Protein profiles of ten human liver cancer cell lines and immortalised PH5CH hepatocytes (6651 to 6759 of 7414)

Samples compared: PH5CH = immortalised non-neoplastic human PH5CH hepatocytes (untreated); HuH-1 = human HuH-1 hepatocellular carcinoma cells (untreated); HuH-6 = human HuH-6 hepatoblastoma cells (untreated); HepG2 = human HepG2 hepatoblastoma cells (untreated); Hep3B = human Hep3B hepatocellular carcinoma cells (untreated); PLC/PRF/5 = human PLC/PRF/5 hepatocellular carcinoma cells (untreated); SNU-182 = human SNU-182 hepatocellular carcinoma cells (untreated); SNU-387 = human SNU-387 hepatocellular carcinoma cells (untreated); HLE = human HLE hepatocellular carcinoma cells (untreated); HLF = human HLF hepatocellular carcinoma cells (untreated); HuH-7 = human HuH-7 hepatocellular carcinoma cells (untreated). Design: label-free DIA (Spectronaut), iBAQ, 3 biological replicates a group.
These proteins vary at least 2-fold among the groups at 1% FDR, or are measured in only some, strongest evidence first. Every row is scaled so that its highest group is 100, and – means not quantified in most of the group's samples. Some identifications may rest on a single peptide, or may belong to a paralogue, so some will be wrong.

| symbol | protein id | name | PH5CH | HuH-1 | HuH-6 | HepG2 | Hep3B | PLC/PRF/5 | SNU-182 | SNU-387 | HLE | HLF | HuH-7 |
| --- | --- | --- | --- | --- | --- | --- | --- | --- | --- | --- | --- | --- | --- |
| FIBP | O43427 | Acidic fibroblast growth factor intracellular-binding protein | 76 | 69 | 57 | 76 | 100 | 87 | 39 | 43 | 87 | 97 | 58 |
| HECTD1 | Q9ULT8 | E3 ubiquitin-protein ligase HECTD1 | 76 | 100 | 45 | 78 | 67 | 60 | 65 | 55 | 62 | 50 | 86 |
| AP1M1 | Q9BXS5 | AP-1 complex subunit mu-1 | 83 | 67 | 49 | 86 | 86 | 66 | 66 | 75 | 68 | 87 | 100 |
| ALKBH6 | Q3KRA9 | Probable RNA/DNA demethylase ALKBH6 | 24 | 48 | 29 | 100 | 44 | 36 | 32 | 35 | 36 | 32 | 42 |
| TBPL1 | P62380 | TATA box-binding protein-like 1 | 75 | 49 | 61 | 69 | 53 | 65 | 55 | 43 | 98 | 100 | 32 |
| DFFA | O00273 | DNA fragmentation factor subunit alpha | 68 | 56 | 45 | 39 | 38 | 31 | 65 | 46 | 100 | 51 | 49 |
| KPNA1 | P52294 | Importin subunit alpha-5 | 100 | 74 | 69 | 45 | 68 | 57 | 72 | 85 | 68 | 63 | 70 |
| TUBGCP4 | Q9UGJ1 | Gamma-tubulin complex component 4 | 77 | 100 | 33 | 49 | 82 | 48 | 46 | 74 | 54 | 33 | 63 |
| RAD54L2 | Q9Y4B4 | Helicase ARIP4 | 61 | 49 | 95 | 57 | 71 | 43 | 100 | – | 84 | 64 | 77 |
| TMEM201 | Q5SNT2 | Transmembrane protein 201 | 81 | 66 | 78 | 70 | 52 | 37 | 41 | 100 | 69 | 68 | 35 |
| PSAP | P07602 | Prosaposin | 50 | 43 | 70 | 33 | 27 | 91 | 44 | 61 | 100 | 79 | 81 |
| NABP2 | Q9BQ15 | SOSS complex subunit B1 | 77 | 99 | 37 | 42 | 67 | 71 | 37 | 70 | 100 | 89 | 70 |
| SMN1 | Q16637 | Survival motor neuron protein | 49 | 97 | 74 | 87 | 50 | 34 | 54 | 58 | 82 | 46 | 100 |
| TMEM214 | Q6NUQ4 | Transmembrane protein 214 | 65 | 39 | 81 | 96 | 34 | 100 | 63 | 78 | 53 | 54 | 41 |
| RPRD1A | Q96P16 | Regulation of nuclear pre-mRNA domain-containing protein 1A | 64 | 23 | 30 | 36 | 33 | 21 | 53 | 17 | 38 | 45 | 100 |
| RNF25 | Q96BH1 | E3 ubiquitin-protein ligase RNF25 | 75 | 41 | 44 | 40 | 53 | 33 | 53 | 52 | 56 | 100 | 52 |
| WWP2 | O00308 | NEDD4-like E3 ubiquitin-protein ligase WWP2 | 61 | 100 | 48 | 75 | 37 | 28 | 47 | 62 | 50 | 48 | 81 |
| AP3B2 | Q13367 | AP-3 complex subunit beta-2 | 33 | 67 | 43 | 60 | 46 | 75 | 59 | 100 | 53 | 58 | 79 |
| TSR2 | Q969E8 | Pre-rRNA-processing protein TSR2 homolog | 100 | 46 | 65 | 34 | 35 | 45 | 68 | 44 | 69 | 85 | 58 |
| CCAR1 | Q8IX12 | Cell division cycle and apoptosis regulator protein 1 | 67 | 100 | 70 | 87 | 75 | 73 | 56 | 52 | 56 | 34 | 67 |
| ODF2 | Q5BJF6 | Outer dense fiber protein 2 | 100 | 33 | 51 | 18 | 16 | 34 | – | 33 | 47 | 62 | 51 |
| POLA1 | P09884 | DNA polymerase alpha catalytic subunit | 47 | 64 | 51 | 46 | 51 | 100 | 46 | 57 | 83 | 88 | 66 |
| MED17 | Q9NVC6 | Mediator of RNA polymerase II transcription subunit 17 | 81 | 45 | 100 | 69 | 53 | 58 | 65 | 48 | 72 | 62 | 58 |
| PPP2R2D | Q66LE6 | Serine/threonine-protein phosphatase 2A 55 kDa regulatory subunit B delta isoform | 34 | 48 | 100 | 85 | 87 | 92 | 83 | 62 | 87 | 61 | 76 |
| RNF146 | Q9NTX7 | E3 ubiquitin-protein ligase RNF146 | 63 | 15 | 30 | 36 | 68 | 20 | 28 | 100 | 31 | 24 | 55 |
| NFYC | Q13952 | Nuclear transcription factor Y subunit gamma | 88 | 50 | 65 | 54 | 46 | 38 | 48 | 100 | 86 | 75 | 51 |
| RELA | Q04206 | Transcription factor p65 | 100 | 66 | 37 | 65 | 94 | 85 | 59 | 81 | 93 | 97 | 52 |
| MMGT1 | Q8N4V1 | ER membrane protein complex subunit 5 | 100 | 77 | 69 | 54 | 49 | 72 | 87 | 83 | 78 | 80 | 48 |
| RPS6KA5 | O75582 | Ribosomal protein S6 kinase alpha-5 | 100 | 26 | 36 | 26 | 76 | 44 | 55 | 49 | 57 | 63 | 36 |
| ATN1 | P54259 | Atrophin-1 | 92 | 25 | 40 | 28 | 32 | 34 | 23 | 48 | 93 | 100 | 31 |
| CNPY3 | Q9BT09 | Protein canopy homolog 3 | 27 | 14 | 66 | 100 | 30 | 90 | 69 | 99 | 57 | 58 | 44 |
| KHDC4 | Q7Z7F0 | KH homology domain-containing protein 4 | 67 | 65 | 57 | 58 | 100 | 68 | 54 | 34 | 55 | 61 | 97 |
| MRPL30 | Q8TCC3 | Large ribosomal subunit protein uL30m | 43 | 81 | 57 | 100 | 60 | 64 | 44 | 54 | 47 | 42 | 38 |
| STAT5A | P42229 | Signal transducer and activator of transcription 5A | 61 | 90 | 69 | 100 | 79 | 61 | 88 | 96 | 49 | 50 | 63 |
| CHMP1B | Q7LBR1 | Charged multivesicular body protein 1b | 100 | 81 | 21 | 37 | 38 | 37 | 97 | 65 | 41 | 48 | 89 |
| ARMC10 | Q8N2F6 | Armadillo repeat-containing protein 10 | 25 | 38 | 22 | 21 | 32 | 34 | 49 | 100 | 18 | 23 | 26 |
| ANKRD49 | Q8WVL7 | Ankyrin repeat domain-containing protein 49 | 51 | 48 | 71 | 22 | 100 | 57 | 93 | – | 66 | 52 | 35 |
| MNAT1 | P51948 | CDK-activating kinase assembly factor MAT1 | 79 | 100 | 61 | 57 | 76 | 66 | 50 | 45 | 91 | 82 | 64 |
| MRPL10 | Q7Z7H8 | Large ribosomal subunit protein uL10m | 57 | 100 | 68 | 88 | 60 | 83 | 57 | 47 | 89 | 94 | 59 |
| SRSF4 | Q08170 | Serine/arginine-rich splicing factor 4 | 48 | 77 | 98 | 100 | 50 | 70 | 92 | 78 | 48 | 67 | 73 |
| CNOT6L | Q96LI5 | CCR4-NOT transcription complex subunit 6-like | 80 | 41 | 19 | 100 | 47 | 50 | 45 | 66 | 42 | 46 | 58 |
| SSR1 | P43307 | Translocon-associated protein subunit alpha | 38 | 44 | 40 | 51 | 63 | 100 | 38 | 69 | 47 | 34 | 43 |
| CHMP2B | Q9UQN3 | Charged multivesicular body protein 2b | 71 | 100 | 40 | 25 | 82 | 81 | 40 | 71 | 57 | 39 | 88 |
| SNAPC2 | Q13487 | snRNA-activating protein complex subunit 2 | 99 | 39 | 100 | 47 | 66 | – | 53 | 36 | 54 | 45 | 96 |
| DOCK8 | Q8NF50 | Dedicator of cytokinesis protein 8 | 51 | 31 | 92 | 36 | 98 | – | 32 | – | 58 | 50 | 100 |
| CWC22 | Q9HCG8 | Pre-mRNA-splicing factor CWC22 homolog | 42 | 72 | 88 | 100 | 64 | 77 | 74 | 28 | 55 | 75 | 67 |
| MCRIP1 | C9JLW8 | Mapk-regulated corepressor-interacting protein 1 | 58 | 45 | 31 | 100 | 49 | 81 | 56 | 32 | 70 | 92 | 49 |
| EFR3B | Q9Y2G0 | Protein EFR3 homolog B | – | – | 92 | – | – | – | 100 | – | 38 | 17 | – |
| CSNK1G2 | P78368 | Casein kinase I isoform gamma-2 | 53 | 36 | 29 | 78 | 100 | 33 | 41 | 88 | 48 | 49 | 82 |
| RCOR3 | Q9P2K3 | REST corepressor 3 | 91 | 78 | 89 | 83 | 77 | 47 | 82 | 67 | 54 | 61 | 100 |
| HERPUD2 | Q9BSE4 | Homocysteine-responsive endoplasmic reticulum-resident ubiquitin-like domain member 2 protein | 46 | – | 18 | – | 100 | 20 | 24 | 32 | – | – | 65 |
| SLC27A4 | Q6P1M0 | Long-chain fatty acid transport protein 4 | 66 | 100 | 99 | 56 | 49 | 89 | 59 | 55 | 61 | 53 | 70 |
| RPL18A | Q02543 | Large ribosomal subunit protein eL20 | 54 | 82 | 87 | 87 | 59 | 100 | 80 | 41 | 76 | 91 | 59 |
| USP36 | Q9P275 | Ubiquitin carboxyl-terminal hydrolase 36 | 52 | 88 | 64 | 100 | 34 | 42 | 40 | 30 | 97 | 49 | 66 |
| DNAJC8 | O75937 | DnaJ homolog subfamily C member 8 | 73 | 50 | 99 | 78 | 91 | 60 | 59 | 100 | 94 | 85 | 72 |
| PCGF2 | P35227 | Polycomb group RING finger protein 2 | 41 | – | 38 | 100 | 89 | 79 | 32 | – | 28 | 75 | – |
| MCRS1 | Q96EZ8 | Microspherule protein 1 | 100 | 65 | 82 | 76 | 84 | 48 | 31 | 36 | 68 | 82 | 66 |
| CIRBP | Q14011 | Cold-inducible RNA-binding protein | 49 | 41 | 56 | 100 | 83 | 42 | 79 | 56 | 44 | 63 | 56 |
| PARN | O95453 | Poly(A)-specific ribonuclease PARN | 50 | 43 | 57 | 100 | 51 | 69 | 58 | 39 | 34 | 66 | 37 |
| RNASEL | Q05823 | 2-5A-dependent ribonuclease | 32 | – | 23 | – | – | – | 100 | – | 24 | 38 | – |
| TDP1 | Q9NUW8 | Tyrosyl-DNA phosphodiesterase 1 | 61 | 42 | 65 | 62 | 31 | 100 | 69 | 34 | 36 | 40 | 54 |
| TRMT13 | Q9NUP7 | tRNA:m(4)X modification enzyme TRM13 homolog | 25 | 35 | 35 | 55 | – | 41 | – | 100 | 38 | 65 | 25 |
| VPS16 | Q9H269 | Vacuolar protein sorting-associated protein 16 homolog | 58 | 57 | 64 | 55 | 63 | 62 | 100 | 51 | 57 | 78 | 42 |
| POU6F1 | Q14863 | POU domain, class 6, transcription factor 1 | 82 | – | 51 | 39 | 38 | 49 | 44 | 97 | 100 | 83 | 31 |
| SELENOK | Q9Y6D0 | Selenoprotein K | 18 | 37 | 84 | 100 | 41 | 74 | 62 | – | 27 | 31 | 48 |
| BRMS1 | Q9HCU9 | Breast cancer metastasis-suppressor 1 | 64 | 67 | 63 | 25 | 98 | 57 | 54 | 80 | 100 | 56 | 93 |
| CHD8 | Q9HCK8 | Chromodomain-helicase-DNA-binding protein 8 | 80 | 63 | 30 | 57 | 90 | 53 | 45 | 27 | 100 | 81 | 84 |
| NSUN2 | Q08J23 | RNA cytosine C(5)-methyltransferase NSUN2 | 64 | 84 | 100 | 67 | 85 | 69 | 93 | 52 | 57 | 80 | 45 |
| HDAC8 | Q9BY41 | Histone deacetylase 8 | 41 | 100 | 73 | 57 | 55 | 97 | 92 | 55 | 32 | 37 | 50 |
| KDM5A | P29375 | Lysine-specific demethylase 5A | 51 | 49 | 71 | 100 | 71 | 45 | 55 | 80 | 20 | 59 | 69 |
| ARL1 | P40616 | ADP-ribosylation factor-like protein 1 | 20 | 87 | 49 | 54 | 46 | 100 | 43 | 40 | 25 | 47 | 39 |
| TENT4B | Q8NDF8 | Terminal nucleotidyltransferase 4B | 48 | 100 | 70 | 74 | 38 | 61 | 43 | 48 | 81 | 66 | 76 |
| RTN4IP1 | Q8WWV3 | NAD(P)H oxidoreductase RTN4IP1, mitochondrial | 54 | 86 | 55 | 71 | 100 | 79 | 40 | 59 | 71 | 66 | 74 |
| FIP1L1 | Q6UN15 | Pre-mRNA 3'-end-processing factor FIP1 | 69 | 66 | 86 | 92 | 100 | 62 | 56 | 48 | 76 | 79 | 86 |
| BCAS2 | O75934 | Pre-mRNA-splicing factor SPF27 | 100 | 58 | 53 | 56 | 84 | 35 | 98 | 71 | 78 | 58 | 81 |
| URM1 | Q9BTM9 | Ubiquitin-related modifier 1 | 95 | 67 | 38 | 32 | 76 | 55 | 43 | 100 | 57 | 56 | 87 |
| PPP6R1 | Q9UPN7 | Serine/threonine-protein phosphatase 6 regulatory subunit 1 | 65 | 79 | 81 | 64 | 55 | 100 | 97 | 49 | 85 | 93 | 60 |
| ALS2 | Q96Q42 | Alsin | 90 | 40 | 50 | 53 | 100 | 57 | 79 | 93 | 98 | 81 | 87 |
| ORC2 | Q13416 | Origin recognition complex subunit 2 | 70 | 71 | 65 | 80 | 100 | 87 | 58 | 47 | 93 | 96 | 100 |
| PMS2 | P54278 | Mismatch repair endonuclease PMS2 | 79 | 58 | 45 | 42 | 86 | 59 | 67 | 18 | 100 | 87 | 22 |
| CMIP | Q8IY22 | C-Maf-inducing protein | 58 | 34 | 41 | 81 | 53 | 53 | 83 | 49 | 90 | 82 | 100 |
| CAB39 | Q9Y376 | Calcium-binding protein 39 | 62 | 52 | 63 | 70 | 92 | 44 | 55 | 100 | 32 | 60 | 90 |
| SPPL2A | Q8TCT8 | Signal peptide peptidase-like 2A | 52 | 100 | 96 | 52 | 61 | 99 | 49 | 34 | 64 | 62 | 70 |
| SMARCE1 | Q969G3 | SWI/SNF-related matrix-associated actin-dependent regulator of chromatin subfamily E member 1 | 58 | 53 | 60 | 59 | 53 | 54 | 60 | 46 | 100 | 76 | 65 |
| CHST3 | Q7LGC8 | Carbohydrate sulfotransferase 3 | 73 | – | 100 | 54 | 45 | 21 | 32 | – | 43 | 25 | 71 |
| CAPN9 | O14815 | Calpain-9 | – | 100 | – | 15 | – | 17 | – | – | – | 21 | – |
| ZBTB33 | Q86T24 | Transcriptional regulator Kaiso | 46 | 41 | 51 | 38 | 56 | – | 100 | 44 | 18 | 22 | 36 |
| FNIP2 | Q9P278 | Folliculin-interacting protein 2 | – | 78 | 84 | 52 | 97 | 20 | 57 | 99 | 100 | 82 | 94 |
| METTL14 | Q9HCE5 | N(6)-adenosine-methyltransferase non-catalytic subunit METTL14 | 56 | 78 | 56 | 100 | 59 | 70 | 74 | 43 | 55 | 60 | 69 |
| CLPTM1L | Q96KA5 | Lipid scramblase CLPTM1L | 32 | 38 | 31 | 47 | 47 | 65 | 100 | 30 | 24 | 57 | 43 |
| ARK2N | Q96B23 | Protein ARK2N | 88 | 53 | 64 | 61 | 30 | 53 | 100 | 21 | 78 | 72 | 51 |
| UBE2O | Q9C0C9 | (E3-independent) E2 ubiquitin-conjugating enzyme | 45 | 69 | 50 | 73 | 31 | 55 | 73 | 49 | 100 | 52 | 64 |
| ARHGEF12 | Q9NZN5 | Rho guanine nucleotide exchange factor 12 | 41 | 53 | 28 | 62 | 59 | 100 | 44 | 73 | 77 | 71 | 64 |
| LATS1 | O95835 | Serine/threonine-protein kinase LATS1 | 60 | 40 | 25 | 28 | 65 | 44 | 100 | 90 | 20 | 35 | 50 |
| MRPL41 | Q8IXM3 | Large ribosomal subunit protein mL41 | 66 | 100 | 76 | 93 | 66 | 50 | 58 | 66 | 66 | 57 | 67 |
| DHX9 | Q08211 | ATP-dependent RNA helicase A | 83 | 81 | 66 | 74 | 100 | 70 | 63 | 49 | 51 | 68 | 64 |
| TNPO3 | Q9Y5L0 | Transportin-3 | 67 | 99 | 74 | 56 | 69 | 100 | 61 | 61 | 57 | 48 | 79 |
| HLA-E | P13747 | HLA class I histocompatibility antigen, alpha chain E | 76 | – | – | – | – | 40 | 19 | 100 | 54 | 50 | – |
| TMEM184C | Q9NVA4 | Transmembrane protein 184C | 58 | 64 | – | 34 | – | 65 | 92 | 100 | 71 | 81 | – |
| SLC15A4 | Q8N697 | Solute carrier family 15 member 4 | 52 | – | 77 | 53 | 53 | 65 | 50 | 56 | 100 | 95 | 22 |
| BTAF1 | O14981 | TATA-binding protein-associated factor 172 | 92 | 100 | 80 | 70 | 52 | 78 | 67 | 37 | 69 | 79 | 65 |
| TAF6 | P49848 | Transcription initiation factor TFIID subunit 6 | 73 | 92 | 56 | 68 | 62 | 41 | 40 | 56 | 100 | 78 | 66 |
| IRF2BP1 | Q8IU81 | Interferon regulatory factor 2-binding protein 1 | 35 | 100 | 40 | 65 | 63 | 78 | 66 | 37 | 41 | 62 | 70 |
| BANP | Q8N9N5 | Protein BANP | 100 | 50 | 59 | 77 | 64 | 25 | 39 | 71 | 74 | 47 | 94 |
| LUC7L | Q9NQ29 | Putative RNA-binding protein Luc7-like 1 | 100 | 60 | 65 | 82 | 78 | 58 | 44 | 57 | 94 | 81 | 76 |
| QRICH1 | Q2TAL8 | Transcriptional regulator QRICH1 | 58 | 85 | 80 | 52 | 45 | 53 | 90 | 41 | 100 | 80 | 88 |
| CHID1 | Q9BWS9 | Chitinase domain-containing protein 1 | 23 | 91 | 100 | 52 | 90 | 32 | 43 | 33 | 36 | 32 | 19 |
| ARGLU1 | Q9NWB6 | Arginine and glutamate-rich protein 1 | 89 | 45 | 76 | 79 | 100 | 76 | 70 | 61 | 41 | 50 | 63 |
| MBNL1 | Q9NR56 | Muscleblind-like protein 1 | 82 | 58 | 41 | 46 | 70 | 39 | 47 | 100 | 63 | 44 | 49 |